# Proteome of mouse cytotoxic T lymphocytes treated with doxycycline, with and without anti-CD3 restimulation

Mouse CD8+ effector cytotoxic T lymphocytes were expanded and kept in IL-2, then left alone or restimulated through the T cell receptor with anti-CD3 for 4.5 hours. Each condition was run with and without doxycycline, a tetracycline antibiotic that blocks mitochondrial ribosomes and so inhibits mitochondrial translation. The study asks how reduced mitochondrial protein synthesis affects the proteins a T cell makes after receptor triggering, including the effector molecules it needs for repeated killing.

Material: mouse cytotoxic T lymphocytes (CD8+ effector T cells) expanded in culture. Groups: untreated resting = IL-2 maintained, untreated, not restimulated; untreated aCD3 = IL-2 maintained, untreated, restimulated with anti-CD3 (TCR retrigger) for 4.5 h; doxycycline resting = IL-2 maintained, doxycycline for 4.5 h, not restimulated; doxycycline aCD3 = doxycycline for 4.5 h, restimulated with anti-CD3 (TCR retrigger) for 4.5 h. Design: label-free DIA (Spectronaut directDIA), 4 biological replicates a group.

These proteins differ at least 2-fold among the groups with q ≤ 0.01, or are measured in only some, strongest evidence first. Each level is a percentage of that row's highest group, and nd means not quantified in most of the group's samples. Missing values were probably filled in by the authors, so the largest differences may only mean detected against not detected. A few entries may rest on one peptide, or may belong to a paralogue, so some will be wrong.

  Ifng (Interferon gamma) [untreated resting = 1, untreated aCD3 = 100, doxycycline resting = 1, doxycycline aCD3 = 12]
  Csf2 (Granulocyte-macrophage colony-stimulating factor) [untreated resting = 3, untreated aCD3 = 100, doxycycline resting = 4, doxycycline aCD3 = 41]
  Ccl1 (C-C motif chemokine 1) [untreated resting = 2, untreated aCD3 = 100, doxycycline resting = 2, doxycycline aCD3 = 16]
  Crtam (Cytotoxic and regulatory T-cell molecule) [untreated resting = 77, untreated aCD3 = 100, doxycycline resting = 3, doxycycline aCD3 = 14]
  Il3 (Interleukin-3) [untreated resting = 4, untreated aCD3 = 100, doxycycline resting = 2, doxycycline aCD3 = 3]
  Il10 (Interleukin-10) [untreated resting = 4, untreated aCD3 = 100, doxycycline resting = 2, doxycycline aCD3 = 28]
  Egr2 (E3 SUMO-protein ligase EGR2) [untreated resting = 12, untreated aCD3 = 100, doxycycline resting = 6, doxycycline aCD3 = 35]
  Nr4a3 (Nuclear receptor subfamily 4 group A member 3) [untreated resting = 5, untreated aCD3 = 100, doxycycline resting = 5, doxycycline aCD3 = 30]
  Tnfsf9 (Tumor necrosis factor ligand superfamily member 9) [untreated resting = 8, untreated aCD3 = 100, doxycycline resting = 6, doxycycline aCD3 = 14]
  Ccl4 (C-C motif chemokine 4) [untreated resting = 5, untreated aCD3 = 100, doxycycline resting = 6, doxycycline aCD3 = 28]
  Txnip (Thioredoxin-interacting protein) [untreated resting = 100, untreated aCD3 = 12, doxycycline resting = 95, doxycycline aCD3 = 12]
  Dusp5 (Dual specificity protein phosphatase) [untreated resting = 16, untreated aCD3 = 100, doxycycline resting = 14, doxycycline aCD3 = 80]
  Egr3 (Early growth response protein 3) [untreated resting = 11, untreated aCD3 = 100, doxycycline resting = 9, doxycycline aCD3 = 70]
  Zfp36 (mRNA decay activator protein ZFP36) [untreated resting = 11, untreated aCD3 = 100, doxycycline resting = 7, doxycycline aCD3 = 88]
  Srxn1 (Sulfiredoxin-1) [untreated resting = 11, untreated aCD3 = 100, doxycycline resting = 9, doxycycline aCD3 = 34]
  Egr1 (Early growth response protein 1) [untreated resting = 12, untreated aCD3 = 82, doxycycline resting = 12, doxycycline aCD3 = 100]
  Il24 (Interleukin-24) [untreated resting = 8, untreated aCD3 = 100, doxycycline resting = 5, doxycycline aCD3 = 58]
  Kdm6b (Lysine-specific demethylase 6B) [untreated resting = 8, untreated aCD3 = 100, doxycycline resting = 9, doxycycline aCD3 = 39]
  Sla (Src-like-adapter) [untreated resting = 18, untreated aCD3 = 100, doxycycline resting = 17, doxycycline aCD3 = 48]
  Junb (Transcription factor JunB) [untreated resting = 27, untreated aCD3 = 100, doxycycline resting = 26, doxycycline aCD3 = 85]
  S1pr4 (Sphingosine 1-phosphate receptor 4) [untreated resting = 100, untreated aCD3 = 12, doxycycline resting = 100, doxycycline aCD3 = 11]
  Sema4d (Semaphorin-4D) [untreated resting = 100, untreated aCD3 = 35, doxycycline resting = 85, doxycycline aCD3 = 32]
  Cytip (Cytohesin-interacting protein) [untreated resting = 100, untreated aCD3 = 22, doxycycline resting = 87, doxycycline aCD3 = 21]
  Bcl2a1 (Bcl-2-related protein A1) [untreated resting = 27, untreated aCD3 = 100, doxycycline resting = 10, doxycycline aCD3 = 24]
  Sla2 (Src-like-adapter 2) [untreated resting = 100, untreated aCD3 = 26, doxycycline resting = 90, doxycycline aCD3 = 30]
  Xcl1 (Lymphotactin) [untreated resting = 14, untreated aCD3 = 100, doxycycline resting = 14, doxycycline aCD3 = 13]
  Rel (Proto-oncogene c-Rel) [untreated resting = 34, untreated aCD3 = 100, doxycycline resting = 37, doxycycline aCD3 = 58]
  Rrad (GTP-binding protein RAD) [untreated resting = 30, untreated aCD3 = 96, doxycycline resting = 29, doxycycline aCD3 = 100]
  Furin (Furin) [untreated resting = 27, untreated aCD3 = 100, doxycycline resting = 24, doxycycline aCD3 = 39]
  Atf3 (Cyclic AMP-dependent transcription factor ATF-3) [untreated resting = 31, untreated aCD3 = 90, doxycycline resting = 29, doxycycline aCD3 = 100]
  Pim1 (Serine/threonine-protein kinase pim-1) [untreated resting = 36, untreated aCD3 = 100, doxycycline resting = 19, doxycycline aCD3 = 49]
  Nr4a1 (Nuclear receptor subfamily 4 group A member 1) [untreated resting = 100, untreated aCD3 = 59, doxycycline resting = 90, doxycycline aCD3 = 19]
  B4galt5 (Beta-1,4-galactosyltransferase 5) [untreated resting = 45, untreated aCD3 = 100, doxycycline resting = 12, doxycycline aCD3 = 50]
  Irf4 (Interferon regulatory factor 4) [untreated resting = 34, untreated aCD3 = 100, doxycycline resting = 35, doxycycline aCD3 = 51]
  Rgs1 (Regulator of G-protein signaling 1) [untreated resting = 34, untreated aCD3 = 100, doxycycline resting = 48, doxycycline aCD3 = 90]
  Ccl3 (C-C motif chemokine 3) [untreated resting = 25, untreated aCD3 = 100, doxycycline resting = 35, doxycycline aCD3 = 31]
  Igfbp4 (Insulin-like growth factor-binding protein 4) [untreated resting = 100, untreated aCD3 = 23, doxycycline resting = 45, doxycycline aCD3 = 17]
  Gem (GTP-binding protein GEM) [untreated resting = 32, untreated aCD3 = 100, doxycycline resting = 26, doxycycline aCD3 = 80]
  Nfkbid (NF-kappa-B inhibitor delta) [untreated resting = 30, untreated aCD3 = 100, doxycycline resting = 25, doxycycline aCD3 = 30]
  Crabp2 (Cellular retinoic acid-binding protein 2) [untreated resting = 31, untreated aCD3 = 100, doxycycline resting = 25, doxycycline aCD3 = 26]
  Spp1 (Osteopontin) [untreated resting = 29, untreated aCD3 = 100, doxycycline resting = 30, doxycycline aCD3 = 70]
  Tagap (T-cell activation Rho GTPase-activating protein) [untreated resting = 39, untreated aCD3 = 100, doxycycline resting = 21, doxycycline aCD3 = 62]
  Maff (Transcription factor MafF) [untreated resting = 25, untreated aCD3 = 100, doxycycline resting = 25, doxycycline aCD3 = 72]
  Zfp36l1 (mRNA decay activator protein ZFP36L1) [untreated resting = 30, untreated aCD3 = 100, doxycycline resting = 28, doxycycline aCD3 = 46]
  Il13 (Interleukin-13) [untreated resting = 19, untreated aCD3 = 100, doxycycline resting = 19, doxycycline aCD3 = 54]
  Ier5 (Immediate early response gene 5 protein) [untreated resting = 33, untreated aCD3 = 100, doxycycline resting = 23, doxycycline aCD3 = 79]
  Nab2 (NGFI-A-binding protein 2) [untreated resting = 42, untreated aCD3 = 100, doxycycline resting = 42, doxycycline aCD3 = 84]
  Irf8 (Interferon regulatory factor 8) [untreated resting = 37, untreated aCD3 = 100, doxycycline resting = 29, doxycycline aCD3 = 77]
  Tnfaip3 (Tumor necrosis factor alpha-induced protein 3) [untreated resting = 42, untreated aCD3 = 100, doxycycline resting = 40, doxycycline aCD3 = 48]
  Plek (Pleckstrin) [untreated resting = 45, untreated aCD3 = 100, doxycycline resting = 44, doxycycline aCD3 = 55]
  Tbx21 (T-box transcription factor TBX21) [untreated resting = 40, untreated aCD3 = 100, doxycycline resting = 42, doxycycline aCD3 = 73]
  Klf13 (Krueppel-like factor 13) [untreated resting = 100, untreated aCD3 = 77, doxycycline resting = 66, doxycycline aCD3 = 43]
  Lilrb4a (Leukocyte immunoglobulin-like receptor subfamily B member 4A) [untreated resting = 30, untreated aCD3 = 100, doxycycline resting = 29, doxycycline aCD3 = 55]
  Fosl2 (Fos-related antigen 2) [untreated resting = 47, untreated aCD3 = 100, doxycycline resting = 42, doxycycline aCD3 = 97]
  Tnfsf11 (Tumor necrosis factor ligand superfamily member 11) [untreated resting = 27, untreated aCD3 = 100, doxycycline resting = 24, doxycycline aCD3 = 26]
  Ccnd2 (G1/S-specific cyclin-D2) [untreated resting = 49, untreated aCD3 = 100, doxycycline resting = 44, doxycycline aCD3 = 72]
  Tfap4 (Transcription factor AP4) [untreated resting = 100, untreated aCD3 = 48, doxycycline resting = 70, doxycycline aCD3 = 38]
  Cd247 (T-cell surface glycoprotein CD3 zeta chain) [untreated resting = 100, untreated aCD3 = 61, doxycycline resting = 93, doxycycline aCD3 = 43]
  Il4r (Interleukin-4 receptor subunit alpha) [untreated resting = 100, untreated aCD3 = 65, doxycycline resting = 62, doxycycline aCD3 = 27]
  Fxyd5 (FXYD domain-containing ion transport regulator 5) [untreated resting = 100, untreated aCD3 = 82, doxycycline resting = 49, doxycycline aCD3 = 45]
  Selplg (P-selectin glycoprotein ligand 1) [untreated resting = 100, untreated aCD3 = 49, doxycycline resting = 80, doxycycline aCD3 = 41]
  Cd160 (CD160 antigen) [untreated resting = 51, untreated aCD3 = 100, doxycycline resting = 40, doxycycline aCD3 = 47]
  Prnp (Major prion protein) [untreated resting = 96, untreated aCD3 = 45, doxycycline resting = 100, doxycycline aCD3 = 39]
  Cdkn1a (Cyclin-dependent kinase inhibitor 1) [untreated resting = 49, untreated aCD3 = 100, doxycycline resting = 43, doxycycline aCD3 = 97]
  Cdkn2d (Cyclin-dependent kinase 4 inhibitor D) [untreated resting = 100, untreated aCD3 = 55, doxycycline resting = 64, doxycycline aCD3 = 41]
  Traf1 (TNF receptor-associated factor 1) [untreated resting = 49, untreated aCD3 = 100, doxycycline resting = 49, doxycycline aCD3 = 78]
  Cish (Cytokine-inducible SH2-containing protein) [untreated resting = 40, untreated aCD3 = 100, doxycycline resting = 36, doxycycline aCD3 = 83]
  Tnf (Tumor necrosis factor) [untreated resting = 80, untreated aCD3 = 100, doxycycline resting = 36, doxycycline aCD3 = 49]
  Ifrd1 (Interferon-related developmental regulator 1) [untreated resting = 43, untreated aCD3 = 49, doxycycline resting = 62, doxycycline aCD3 = 100]
  Marcksl1 (MARCKS-related protein) [untreated resting = 41, untreated aCD3 = 100, doxycycline resting = 46, doxycycline aCD3 = 65]
  Ppic (Peptidyl-prolyl cis-trans isomerase C) [untreated resting = 88, untreated aCD3 = 100, doxycycline resting = 73, doxycycline aCD3 = 47]
  Rcn3 (Reticulocalbin-3) [untreated resting = 100, untreated aCD3 = 70, doxycycline resting = 83, doxycycline aCD3 = 48]
  Zfp36l2 (mRNA decay activator protein ZFP36L2) [untreated resting = 100, untreated aCD3 = 61, doxycycline resting = 71, doxycycline aCD3 = 49]
  Rad17 (Cell cycle checkpoint protein RAD17) [untreated resting = 45, untreated aCD3 = 100, doxycycline resting = 99, doxycycline aCD3 = 73]
  Lag3 (Lymphocyte activation gene 3 protein) [untreated resting = 100, untreated aCD3 = 81, doxycycline resting = 89, doxycycline aCD3 = 50]
  Tk1 (Thymidine kinase, cytosolic) [untreated resting = 100, untreated aCD3 = 52, doxycycline resting = 71, doxycycline aCD3 = 50]
  C3 (Complement C3) [untreated resting = 50, untreated aCD3 = 100, doxycycline resting = 94, doxycycline aCD3 = 91]

Cytokines and chemokines induced through the T cell receptor, such as Ifng, Csf2, Il3, Il10 and Ccl1, peak in untreated restimulated cells and reach at most about two fifths of that level when doxycycline is present. Early-response regulators such as Egr2 and Nr4a3 show the same pattern. Proteins that fall on restimulation, such as Txnip, S1pr4 and Cytip, drop with or without the drug, while a few immediate-early proteins (Egr1, Atf3, Rrad) are slightly higher with doxycycline, so the drug does not simply lower everything made after stimulation.